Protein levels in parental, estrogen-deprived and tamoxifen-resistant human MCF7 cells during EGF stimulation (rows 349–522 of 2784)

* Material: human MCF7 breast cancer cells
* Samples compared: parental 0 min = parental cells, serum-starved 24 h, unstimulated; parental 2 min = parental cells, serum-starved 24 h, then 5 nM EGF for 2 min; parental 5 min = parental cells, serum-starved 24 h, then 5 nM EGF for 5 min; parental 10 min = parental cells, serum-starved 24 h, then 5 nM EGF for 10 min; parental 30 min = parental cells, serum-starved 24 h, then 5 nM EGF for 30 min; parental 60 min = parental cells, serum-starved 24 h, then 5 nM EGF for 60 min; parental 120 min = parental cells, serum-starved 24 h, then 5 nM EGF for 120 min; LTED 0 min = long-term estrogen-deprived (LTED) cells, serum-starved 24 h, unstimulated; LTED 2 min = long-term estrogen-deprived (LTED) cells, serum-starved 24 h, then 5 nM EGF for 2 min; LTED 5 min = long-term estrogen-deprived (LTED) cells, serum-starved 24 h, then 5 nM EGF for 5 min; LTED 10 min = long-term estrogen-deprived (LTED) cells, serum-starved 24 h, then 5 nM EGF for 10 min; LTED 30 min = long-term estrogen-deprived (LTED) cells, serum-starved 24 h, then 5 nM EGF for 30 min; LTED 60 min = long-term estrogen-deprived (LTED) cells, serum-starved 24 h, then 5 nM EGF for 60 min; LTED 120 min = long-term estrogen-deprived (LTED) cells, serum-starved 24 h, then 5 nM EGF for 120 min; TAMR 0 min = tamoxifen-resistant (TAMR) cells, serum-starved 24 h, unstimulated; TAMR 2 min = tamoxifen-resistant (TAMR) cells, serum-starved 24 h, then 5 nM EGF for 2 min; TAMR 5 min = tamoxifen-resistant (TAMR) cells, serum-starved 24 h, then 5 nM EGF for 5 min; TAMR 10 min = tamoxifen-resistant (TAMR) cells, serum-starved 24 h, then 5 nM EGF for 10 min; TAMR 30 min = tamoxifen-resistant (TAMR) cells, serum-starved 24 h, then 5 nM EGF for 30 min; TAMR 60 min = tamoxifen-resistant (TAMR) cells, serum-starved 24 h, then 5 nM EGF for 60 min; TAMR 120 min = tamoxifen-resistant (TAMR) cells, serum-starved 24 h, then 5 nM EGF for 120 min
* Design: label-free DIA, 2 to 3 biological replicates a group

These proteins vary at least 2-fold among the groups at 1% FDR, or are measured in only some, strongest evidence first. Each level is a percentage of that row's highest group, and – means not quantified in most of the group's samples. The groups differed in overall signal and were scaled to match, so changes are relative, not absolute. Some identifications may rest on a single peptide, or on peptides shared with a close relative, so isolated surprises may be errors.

gene	name	parental 0 min	parental 2 min	parental 5 min	parental 10 min	parental 30 min	parental 60 min	parental 120 min	LTED 0 min	LTED 2 min	LTED 5 min	LTED 10 min	LTED 30 min	LTED 60 min	LTED 120 min	TAMR 0 min	TAMR 2 min	TAMR 5 min	TAMR 10 min	TAMR 30 min	TAMR 60 min	TAMR 120 min
MIOS	GATOR2 complex protein MIOS	34	35	35	36	36	34	35	88	94	99	100	100	96	96	40	38	41	39	40	39	40
TYMS	Thymidylate synthase	55	71	66	59	67	69	66	46	71	83	87	91	100	88	17	17	16	16	17	14	19
CHMP4C	Charged multivesicular body protein 4c	41	54	46	45	52	46	45	76	83	93	100	97	88	96	31	17	33	21	31	31	20
FASN	Fatty acid synthase	39	41	40	41	41	40	41	99	100	100	98	95	97	98	36	35	34	37	37	38	36
ZNF384	Zinc finger protein 384	31	31	34	32	38	34	32	30	29	27	26	28	27	30	100	96	94	93	82	98	95
UMAD1	UBAP1-MVB12-associated (UMA)-domain containing protein 1	25	25	18	25	22	25	25	80	89	91	91	81	95	100	25	26	23	22	20	20	22
CBX2	Chromobox protein homolog 2	53	47	46	47	49	49	50	100	54	52	51	55	46	53	19	21	22	20	16	16	19
AP1S2	AP-1 complex subunit sigma-2	99	91	98	96	93	100	90	54	57	64	46	61	54	58	18	21	22	21	23	23	23
DHCR24	Delta(24)-sterol reductase	31	30	31	33	33	29	31	91	100	99	95	97	96	89	40	47	51	47	44	43	42
ATP2A3	Sarcoplasmic/endoplasmic reticulum calcium ATPase 3	32	33	35	29	35	36	36	87	87	82	83	83	82	81	85	90	100	89	94	96	93
PRPS1	Ribose-phosphate pyrophosphokinase 1	28	27	28	30	31	26	28	51	52	50	54	47	50	47	85	91	69	98	93	100	93
FLOT1	Flotillin-1	21	21	21	24	21	21	17	100	87	93	80	86	78	64	61	52	66	47	55	60	34
MDH2	Malate dehydrogenase, mitochondrial	63	64	63	64	64	63	64	36	34	36	37	34	35	36	99	100	95	98	94	99	96
KLC3	Kinesin light chain 3	93	92	97	85	100	92	87	13	24	31	28	22	26	32	49	44	41	48	46	50	51
MACF1	Microtubule-actin cross-linking factor 1, isoforms 1/2/3/4/5	35	35	34	36	36	35	37	90	92	97	97	95	100	100	47	45	45	46	47	47	47
NUDT16	U8 snoRNA-decapping enzyme	44	46	49	46	49	49	48	100	92	96	93	97	93	92	33	36	33	35	39	36	37
UBE4B	Ubiquitin conjugation factor E4 B	60	63	59	64	66	62	66	90	95	98	100	98	100	94	39	34	40	35	37	34	36
NECTIN4	Nectin-4	100	91	90	76	85	89	96	38	47	43	41	48	42	44	19	20	23	19	23	23	25
SLC27A3	Long-chain fatty acid transport protein 3	91	97	95	96	96	97	100	48	52	49	49	49	50	47	36	37	38	36	36	34	35
PPP2R1B	Serine/threonine-protein phosphatase 2A 65 kDa regulatory subunit A beta isoform	97	96	96	95	95	100	100	83	70	66	64	62	63	64	33	29	36	32	34	28	35
STMN1	Stathmin	55	45	47	44	47	52	47	94	100	86	78	79	83	84	32	27	21	24	26	29	27
ITGB1	Integrin beta-1	92	99	91	94	94	100	97	39	38	36	37	38	35	38	59	60	63	60	59	62	63
ADD1	Alpha-adducin	64	61	62	64	66	64	66	94	96	100	97	100	98	99	29	27	25	30	30	26	29
ACLY	ATP-citrate synthase	36	35	36	36	37	37	36	100	98	100	99	95	95	99	49	49	50	52	52	51	51
GLG1	Golgi apparatus protein 1	88	92	88	88	91	91	90	34	34	29	30	33	29	28	83	88	100	91	88	86	90
MVK	Mevalonate kinase	52	48	57	53	52	56	54	99	92	96	100	95	99	98	41	41	34	41	42	42	40
ABCG1	ATP-binding cassette sub-family G member 1	19	22	23	19	20	18	17	44	43	50	45	47	44	44	63	77	94	81	87	81	100
TSC22D4	TSC22 domain family protein 4	34	32	31	32	31	33	30	99	96	100	91	88	90	95	40	39	37	37	39	39	39
AMFR	E3 ubiquitin-protein ligase AMFR	97	100	97	91	94	97	97	78	80	87	84	82	89	81	26	31	33	30	28	28	31
TRIP10	Cdc42-interacting protein 4	45	51	48	48	51	49	48	38	36	37	38	37	34	39	100	91	88	97	95	94	97
CNNM4	Metal transporter CNNM4	58	57	60	58	62	58	59	34	33	33	33	36	33	31	84	97	96	96	96	100	94
REEP5	Receptor expression-enhancing protein 5	26	28	26	27	27	26	22	38	36	36	35	33	31	39	100	72	70	79	73	76	72
KIAA1217	Sickle tail protein homolog	90	88	88	89	91	88	90	30	38	33	31	28	29	32	100	94	89	94	90	100	96
PPP3CA	Protein phosphatase 3 catalytic subunit alpha	28	28	28	28	27	30	28	86	100	85	84	83	81	83	54	46	47	51	47	49	52
PEPD	Xaa-Pro dipeptidase	88	90	89	89	89	100	94	96	94	95	98	95	100	92	34	38	40	36	39	37	41
MYOF	Myoferlin	97	89	96	98	98	100	99	60	59	58	58	60	59	58	31	31	33	31	32	31	33
POMP	Proteasome maturation protein	33	34	34	31	38	37	36	96	100	95	99	96	95	100	44	41	41	40	42	43	42
OCIAD2	OCIA domain-containing protein 2	33	33	34	36	37	37	38	93	96	88	97	100	88	92	27	27	35	27	27	28	31
CD81	CD81 antigen	97	86	90	97	94	86	100	47	53	51	48	55	51	42	21	28	30	26	30	24	25
NUF2	Kinetochore protein Nuf2	70	74	75	70	72	74	66	95	100	94	91	94	93	85	33	32	32	29	31	33	31
AIFM2	Ferroptosis suppressor protein 1	38	36	38	37	34	38	34	97	98	100	97	99	98	88	78	89	85	93	95	85	82
SLC16A1	Monocarboxylate transporter 1	90	92	96	98	100	99	91	23	24	25	23	21	23	24	55	56	48	54	51	48	53
HYAL2	Hyaluronidase-2	79	100	84	99	70	80	97	–	–	9	4	–	–	–	45	41	58	50	40	–	32
RBPMS	RNA-binding protein with multiple splicing	83	78	80	72	69	72	77	82	86	100	98	92	94	99	–	17	15	16	18	14	20
CAD	Multifunctional protein CAD	96	96	98	96	97	99	100	73	73	73	71	74	75	68	36	39	36	40	39	41	39
KCTD12	BTB/POZ domain-containing protein KCTD12	88	100	97	95	96	98	91	24	23	26	24	24	23	25	30	29	27	33	32	30	31
CDC123	Translation initiation factor eIF2 assembly protein	84	87	90	92	91	88	100	57	57	65	65	58	62	62	26	27	34	27	31	31	31
EEA1	Early endosome antigen 1	55	57	57	55	55	55	53	36	37	37	36	36	36	39	100	94	93	95	93	98	96
SEC24D	Protein transport protein Sec24D	90	89	93	89	94	91	90	97	93	89	100	93	97	94	30	30	31	29	32	30	29
LYPD3	Ly6/PLAUR domain-containing protein 3	50	54	49	50	53	46	48	93	100	92	78	92	83	74	20	18	30	15	22	20	18
TACC2	Transforming acidic coiled-coil-containing protein 2	91	100	92	97	89	93	97	44	41	40	40	41	37	40	32	24	30	28	24	26	27
AR	Androgen receptor	30	34	32	31	34	36	35	91	100	95	94	97	99	97	16	20	31	22	27	26	31
SLCO4A1	Solute carrier organic anion transporter family member 4A1	18	24	16	21	22	19	23	48	37	43	45	37	37	38	85	76	95	93	88	93	100
RTEL1	Regulator of telomere elongation helicase 1	89	100	96	98	79	82	77	34	35	39	26	30	29	33	34	36	53	33	28	15	38
GEMIN5	Gem-associated protein 5	91	99	94	99	96	96	100	38	37	38	38	38	39	36	88	94	87	99	93	90	96
GPRIN1	G protein-regulated inducer of neurite outgrowth 1	100	97	99	96	92	93	97	74	66	77	81	74	81	72	36	37	29	28	30	21	30
ARMT1	Damage-control phosphatase ARMT1	53	53	53	53	51	57	54	90	98	94	95	100	96	83	34	29	38	36	38	35	35
MON1B	Vacuolar fusion protein MON1 homolog B	46	44	48	44	43	44	41	96	92	94	89	100	91	78	32	34	35	35	34	30	37
MARS2	Methionine--tRNA ligase, mitochondrial	32	37	37	36	39	38	37	37	37	40	35	40	42	37	89	99	100	89	91	92	90
TPD52L1	Tumor protein D53	92	93	100	97	97	90	100	45	44	46	45	42	44	47	27	28	28	29	29	28	29
FAM83H	Protein FAM83H	87	100	94	86	92	95	96	80	87	88	84	83	90	87	35	36	34	34	36	32	37
CEP55	Centrosomal protein of 55 kDa	93	100	93	91	88	80	84	89	82	89	78	82	81	85	35	30	31	29	31	28	27
LAMB1	Laminin subunit beta-1	69	69	61	70	65	63	73	30	25	30	33	30	29	26	84	100	91	98	90	93	92
CA5B	Carbonic anhydrase 5B, mitochondrial	37	47	41	36	42	43	38	61	47	63	68	55	100	97	–	6	–	–	–	–	14
DDAH1	N(G),N(G)-dimethylarginine dimethylaminohydrolase 1	90	92	96	89	94	100	97	55	53	52	54	54	52	55	33	30	29	30	29	30	30
NNT	NAD(P) transhydrogenase, mitochondrial	39	37	38	38	38	37	38	67	65	66	66	64	66	63	94	98	100	92	96	94	94
PLXNA3	Plexin-A3	31	41	36	36	41	35	39	71	95	100	89	84	92	92	25	23	29	26	21	19	26
PLEKHA7	Pleckstrin homology domain-containing family A member 7	38	37	34	36	37	33	37	98	94	94	92	88	94	99	96	93	87	95	90	92	100
GPC1	Glypican-1	50	63	53	64	57	68	58	81	74	66	94	99	100	95	–	21	21	14	17	15	16
GMIP	GEM-interacting protein	98	98	97	100	97	100	100	22	31	36	29	29	30	32	58	55	52	57	57	58	59
HMGCL	Hydroxymethylglutaryl-CoA lyase, mitochondrial	41	45	45	43	44	47	48	100	96	98	100	95	95	94	33	39	43	37	35	39	39
TUBB2A	Tubulin beta-2A chain	75	100	75	83	88	84	82	71	70	73	73	76	71	67	35	30	26	30	29	28	32
TOR3A	Torsin-3A	98	93	96	100	97	94	100	35	37	36	33	34	34	31	79	88	95	81	75	75	76
CEP78	Centrosomal protein of 78 kDa	90	84	89	92	95	91	100	70	68	85	79	80	85	84	30	28	36	29	29	23	28
ARHGEF1	Rho guanine nucleotide exchange factor 1	66	69	69	71	69	73	72	93	93	97	100	94	95	96	40	37	38	40	40	38	41
SIL1	Nucleotide exchange factor SIL1	59	61	61	62	63	65	62	33	33	32	29	34	31	28	86	88	100	94	95	87	89
NAT1	Arylamine N-acetyltransferase 1	60	57	57	61	59	64	64	98	99	94	98	100	100	97	32	30	36	35	37	34	34
SPTBN2	Spectrin beta chain, non-erythrocytic 2	91	93	95	100	93	98	79	37	32	30	32	33	29	26	68	64	69	63	62	67	59
PTPRF	Receptor-type tyrosine-protein phosphatase F	97	96	97	97	99	98	100	52	52	50	52	53	53	48	23	24	30	25	28	27	28
GBP2	Guanylate-binding protein 2	45	47	46	40	48	48	50	78	100	86	76	92	89	82	34	27	17	25	28	17	22
H1-10	Histone H1.10	49	59	57	56	58	57	50	85	85	77	100	83	93	98	25	24	31	23	19	20	24
RFX7	DNA-binding protein RFX7	42	41	43	44	39	36	45	76	87	100	90	100	95	93	15	23	27	20	19	20	18
PFKFB2	6-phosphofructo-2-kinase/fructose-2,6-bisphosphatase 2	83	94	91	91	91	100	98	27	25	26	28	28	29	26	29	28	27	27	26	27	30
MAGED1	Melanoma-associated antigen D1	100	92	100	90	93	90	100	94	76	80	85	80	78	79	22	28	36	26	31	23	29
TAPT1	Transmembrane anterior posterior transformation protein 1 homolog	20	22	22	22	22	15	21	53	86	100	94	100	91	94	41	53	60	48	48	43	48
RHBDF2	Inactive rhomboid protein 2	89	91	84	95	100	94	99	13	22	27	24	–	27	26	33	33	42	27	26	28	25
SEPTIN10	Septin-10	–	–	–	–	–	–	–	73	65	71	100	61	61	63	6	–	–	–	–	–	6
HMGA1	High mobility group protein HMG-I/HMG-Y	33	27	29	31	31	30	28	24	28	23	24	25	23	27	90	73	100	72	69	76	79
TNFAIP8	Tumor necrosis factor alpha-induced protein 8	88	99	99	98	96	100	90	66	15	31	28	30	27	23	62	55	72	64	70	58	68
FAM221A	Protein FAM221A	11	12	12	8	12	12	10	42	32	44	43	45	36	100	7	–	–	–	–	–	–
NEDD4L	E3 ubiquitin-protein ligase NEDD4-like	34	33	36	34	39	35	39	100	96	86	90	91	89	98	71	71	80	71	73	70	68
KIF5C	Kinesin heavy chain isoform 5C	26	29	24	25	24	25	22	100	97	96	96	97	90	94	52	61	61	60	58	58	55
PPP3CB	Serine/threonine-protein phosphatase 2B catalytic subunit beta isoform	93	100	92	85	94	90	90	34	32	38	35	29	37	37	66	62	61	67	65	60	64
BRAF	Serine/threonine-protein kinase B-raf	36	35	24	28	29	32	32	100	96	90	95	89	98	97	41	40	33	42	37	45	41
VAMP7	Vesicle-associated membrane protein 7	38	36	37	40	36	40	39	96	94	91	89	100	96	83	83	89	87	85	86	87	84
PARP14	Protein mono-ADP-ribosyltransferase PARP14	83	85	82	84	89	90	100	20	28	29	35	28	27	34	71	66	82	81	82	69	80
PXMP2	Peroxisomal membrane protein 2	36	32	33	31	34	33	35	94	100	96	97	97	97	87	37	43	41	39	42	36	41
SNX13	Sorting nexin-13	24	23	20	23	23	19	22	64	42	58	55	50	100	95	26	21	–	9	14	–	13
PGD	6-phosphogluconate dehydrogenase, decarboxylating	48	49	49	48	50	53	54	94	97	97	98	100	95	95	42	39	38	43	44	45	44
NUDT8	Mitochondrial coenzyme A diphosphatase NUDT8	61	59	60	55	57	59	56	32	32	36	36	32	38	34	90	100	99	89	96	91	94
HLA-C	HLA class I histocompatibility antigen, C alpha chain	96	95	86	98	92	96	100	26	20	17	18	22	22	22	45	45	43	42	42	40	43
CD109	CD109 antigen	61	88	78	73	94	100	86	6	5	–	–	6	4	21	–	–	–	–	–	–	–
SYNGR1	Synaptogyrin-1	18	20	21	17	15	15	21	35	26	23	20	31	24	18	76	79	100	85	98	86	71
NHERF1	Na(+)/H(+) exchange regulatory cofactor NHE-RF1	90	100	95	97	97	95	92	41	41	45	46	40	42	46	41	38	34	39	36	34	40
TGFB3	Transforming growth factor beta-3 proprotein	94	100	84	92	78	83	86	31	11	11	14	11	10	8	–	–	–	–	–	–	–
SNX14	Sorting nexin-14	39	32	33	33	36	37	40	76	69	69	81	99	100	86	–	15	18	–	18	–	17
PYROXD2	Pyridine nucleotide-disulfide oxidoreductase domain-containing protein 2	93	82	85	94	81	90	100	25	25	30	38	35	39	41	22	42	23	13	29	–	17
SPTBN1	Spectrin beta chain, non-erythrocytic 1	100	97	96	98	95	97	94	91	89	86	84	87	88	87	39	41	39	37	37	40	37
P4HA2	Prolyl 4-hydroxylase subunit alpha-2	98	96	96	91	100	100	94	31	34	31	31	33	29	32	43	54	54	42	43	47	45
STOM	Stomatin	100	100	94	81	89	92	86	22	23	22	21	24	22	21	23	20	24	23	25	23	23
G6PD	Glucose-6-phosphate 1-dehydrogenase	39	40	39	41	44	42	42	93	94	94	100	89	92	92	48	43	42	48	47	47	47
PPP1R11	E3 ubiquitin-protein ligase PPP1R11	36	38	41	43	37	41	34	82	90	100	96	85	94	93	41	33	41	34	37	31	32
SMARCA1	SWI/SNF-related matrix-associated actin-dependent regulator of chromatin subfamily A member 1	33	32	33	32	34	34	34	89	98	100	98	99	98	93	43	41	46	42	44	45	45
UBE3C	Ubiquitin-protein ligase E3C	83	83	88	83	88	85	86	40	39	40	41	40	45	37	86	90	88	95	100	90	95
SMG9	Nonsense-mediated mRNA decay factor SMG9	57	60	60	58	58	61	61	94	98	99	97	100	100	99	43	41	38	37	39	33	39
CHCHD4	Mitochondrial intermembrane space import and assembly protein 40	36	34	36	36	36	36	35	48	42	43	47	46	45	45	92	100	92	85	87	96	89
AP1S3	AP-1 complex subunit sigma-3	33	30	34	34	29	34	32	17	20	28	27	19	21	23	80	81	82	100	96	99	75
DOP1B	Protein DOP1B	34	36	34	38	38	35	38	99	99	100	99	98	100	92	39	40	47	43	45	46	46
TIGAR	Fructose-2,6-bisphosphatase TIGAR	75	71	74	74	72	77	76	30	32	30	30	31	35	31	100	83	83	97	93	94	97
UXT	Protein UXT	87	94	89	97	93	98	100	30	29	31	30	30	29	27	43	45	40	43	50	40	44
PPIF	Peptidyl-prolyl cis-trans isomerase F, mitochondrial	58	54	53	54	53	53	54	39	30	30	31	29	30	34	100	97	90	90	87	96	82
EHD4	EH domain-containing protein 4	42	41	43	42	40	42	39	96	96	95	100	96	96	97	45	46	44	47	49	48	48
EIF2AK2	Interferon-induced, double-stranded RNA-activated protein kinase	96	98	96	98	98	99	100	34	34	33	34	33	33	33	61	62	57	60	61	62	62
AMBRA1	Activating molecule in BECN1-regulated autophagy protein 1	92	93	89	100	96	92	99	63	64	73	69	65	72	76	32	31	39	28	29	25	36
GSN	Gelsolin	94	84	95	82	93	100	92	62	59	62	59	59	56	55	23	27	28	24	21	21	24
CUX1	Homeobox protein cut-like 1	96	95	96	92	93	100	94	39	39	40	39	39	37	41	97	97	89	91	91	90	91
IDH2	Isocitrate dehydrogenase [NADP], mitochondrial	48	50	49	49	49	49	46	44	43	41	44	39	42	43	93	100	99	93	97	98	96
DCTD	Deoxycytidylate deaminase	81	77	79	76	85	81	81	42	40	40	41	38	38	40	98	94	88	97	95	100	98
C1QBP	Complement component 1 Q subcomponent-binding protein, mitochondrial	83	78	76	75	77	80	76	39	34	36	36	33	36	36	84	100	93	93	97	97	97
PPOX	Protoporphyrinogen oxidase	88	94	90	88	93	100	93	58	62	61	58	62	57	55	26	29	38	29	33	28	32
CRYL1	Lambda-crystallin homolog	32	35	34	35	35	35	37	48	46	48	49	49	48	45	94	89	96	97	100	97	100
PLGRKT	Plasminogen receptor (KT)	31	31	31	31	31	33	36	95	97	100	98	99	99	95	68	67	69	66	67	66	63
CAMK1D	Calcium/calmodulin-dependent protein kinase type 1D	31	26	24	25	29	21	26	37	31	41	36	35	36	35	86	90	100	91	89	79	90
MAPRE2	Microtubule-associated protein RP/EB family member 2	55	100	76	73	89	57	72	–	–	–	–	–	–	4	–	–	–	–	–	–	–
LMAN1	Protein ERGIC-53	66	68	69	66	66	66	64	42	41	39	39	37	39	39	96	100	97	92	94	98	95
CSRP1	Cysteine and glycine-rich protein 1	42	40	37	39	38	42	41	96	100	94	93	92	87	97	35	26	30	32	29	32	30
GFRA1	GDNF family receptor alpha-1	81	91	81	91	94	100	94	31	40	44	44	39	48	40	18	21	29	20	24	21	22
RAPH1	Ras-associated and pleckstrin homology domains-containing protein 1	36	36	35	37	37	37	33	96	98	96	100	91	98	99	54	49	49	51	53	53	53
HMGCR	3-hydroxy-3-methylglutaryl-coenzyme A reductase	63	60	66	66	72	80	100	74	71	67	69	69	83	100	15	21	22	20	26	26	28
ICA1	Islet cell autoantigen 1	34	31	33	33	35	36	35	82	93	95	100	90	97	94	39	38	36	40	41	38	40
APOE	Apolipoprotein E	91	86	85	84	87	100	88	23	22	21	22	21	21	22	40	38	42	42	51	44	57
ANGEL1	Protein angel homolog 1	76	100	86	87	82	95	84	11	23	19	22	17	20	16	31	29	–	26	26	27	28
FAM3A	Protein FAM3A	33	35	26	38	31	29	32	52	50	50	47	45	51	53	88	97	100	84	92	86	91
PLEKHA6	Pleckstrin homology domain-containing family A member 6	99	100	99	96	97	100	97	61	53	51	56	52	51	55	33	32	37	30	30	31	32
TMA16	Translation machinery-associated protein 16	100	98	96	100	96	95	100	38	39	37	38	37	36	37	73	71	71	72	66	69	70
DIP2A	Disco-interacting protein 2 homolog A	37	39	37	37	43	40	41	74	86	95	95	100	92	86	32	29	30	32	33	31	35
TLN2	Talin-2	66	66	67	65	67	68	63	97	94	98	96	98	100	96	33	31	31	30	33	37	34
BRAT1	Integrator complex assembly factor BRAT1	90	91	93	95	94	92	100	52	55	55	53	57	54	50	32	36	43	37	38	37	41
SLC7A6	Y+L amino acid transporter 2	30	32	37	34	36	35	35	26	29	30	26	30	28	20	76	100	92	95	90	80	91
UTP20	Small subunit processome component 20 homolog	94	91	97	97	93	95	100	42	40	38	38	42	40	36	68	83	76	81	75	73	74
SPC25	Kinetochore protein Spc25	91	88	91	82	87	93	86	98	94	100	94	98	97	93	35	37	37	36	32	36	34
GALK1	Galactokinase	91	91	93	88	91	93	92	39	39	39	38	38	37	38	95	90	91	100	96	97	99
MYO6	Unconventional myosin-VI	41	42	42	42	43	42	43	98	99	97	100	96	93	95	51	57	58	52	53	53	54
KCTD3	BTB/POZ domain-containing protein KCTD3	96	93	92	93	93	97	100	38	39	39	40	37	38	37	33	34	37	37	38	34	39
RELL1	RELT-like protein 1	60	61	50	57	63	56	56	43	99	85	100	82	96	91	21	18	22	19	18	18	19
ITGB5	Integrin beta-5	81	100	92	89	94	85	100	48	45	46	46	46	36	41	25	32	41	31	31	34	31
GOT2	Aspartate aminotransferase, mitochondrial	41	42	44	43	46	45	44	45	42	43	43	41	42	42	91	100	98	97	95	98	98
PCK2	Phosphoenolpyruvate carboxykinase [GTP], mitochondrial	47	50	50	50	51	51	49	93	91	93	96	93	100	100	27	29	32	28	29	29	29
GMPR	GMP reductase 1	40	53	39	43	46	30	44	78	55	66	87	89	100	95	–	9	–	16	13	–	10
TSR3	18S rRNA aminocarboxypropyltransferase	51	50	51	57	53	49	54	100	57	53	55	56	57	52	20	22	30	24	24	21	23
WDR1	WD repeat-containing protein 1	38	37	36	37	37	37	37	100	98	96	94	96	94	95	61	60	50	62	63	68	64
AP4S1	AP-4 complex subunit sigma-1	22	21	21	22	19	25	22	49	47	100	89	98	97	98	18	12	12	21	15	20	12
SLC7A2	Cationic amino acid transporter 2	88	82	94	91	91	85	100	28	18	16	22	18	28	50	–	5	–	–	–	–	–
GSTT1	Glutathione S-transferase theta-1	50	50	51	52	54	53	59	90	95	95	97	100	97	98	38	36	40	40	41	41	39
IFT25	Intraflagellar transport protein 25 homolog	25	23	25	23	26	25	26	41	42	33	37	46	38	31	97	79	83	97	95	100	81
RAB27B	Ras-related protein Rab-27B	29	29	30	29	30	30	32	54	58	53	57	55	49	49	95	99	100	96	97	96	96
OXCT1	Succinyl-CoA:3-ketoacid coenzyme A transferase 1, mitochondrial	36	39	38	37	39	36	35	99	100	100	100	95	95	97	89	96	93	82	85	86	88
USP36	Ubiquitin carboxyl-terminal hydrolase 36	65	70	69	71	67	62	71	35	35	36	33	34	36	34	100	91	86	81	82	77	85
PTK7	Inactive tyrosine-protein kinase 7	60	60	59	55	61	59	58	31	29	30	30	30	29	29	93	89	93	93	99	100	94
UQCRB	Cytochrome b-c1 complex subunit 7	71	72	75	70	75	75	72	38	38	37	37	38	36	39	100	84	87	81	87	88	89
CNPY4	Protein canopy homolog 4	34	34	34	36	31	32	34	92	100	95	92	100	96	87	36	38	32	27	33	33	31
SLC25A25	Mitochondrial adenyl nucleotide antiporter SLC25A25	45	41	43	40	40	42	42	40	38	44	37	41	40	40	95	97	94	98	99	89	100
DPYSL5	Dihydropyrimidinase-related protein 5	24	27	24	26	25	22	23	75	72	100	93	95	92	100	39	37	31	40	40	31	34
NANS	N-acetylneuraminate-9-phosphate synthase	43	44	45	46	45	45	44	39	37	38	40	38	39	40	95	82	82	97	94	100	93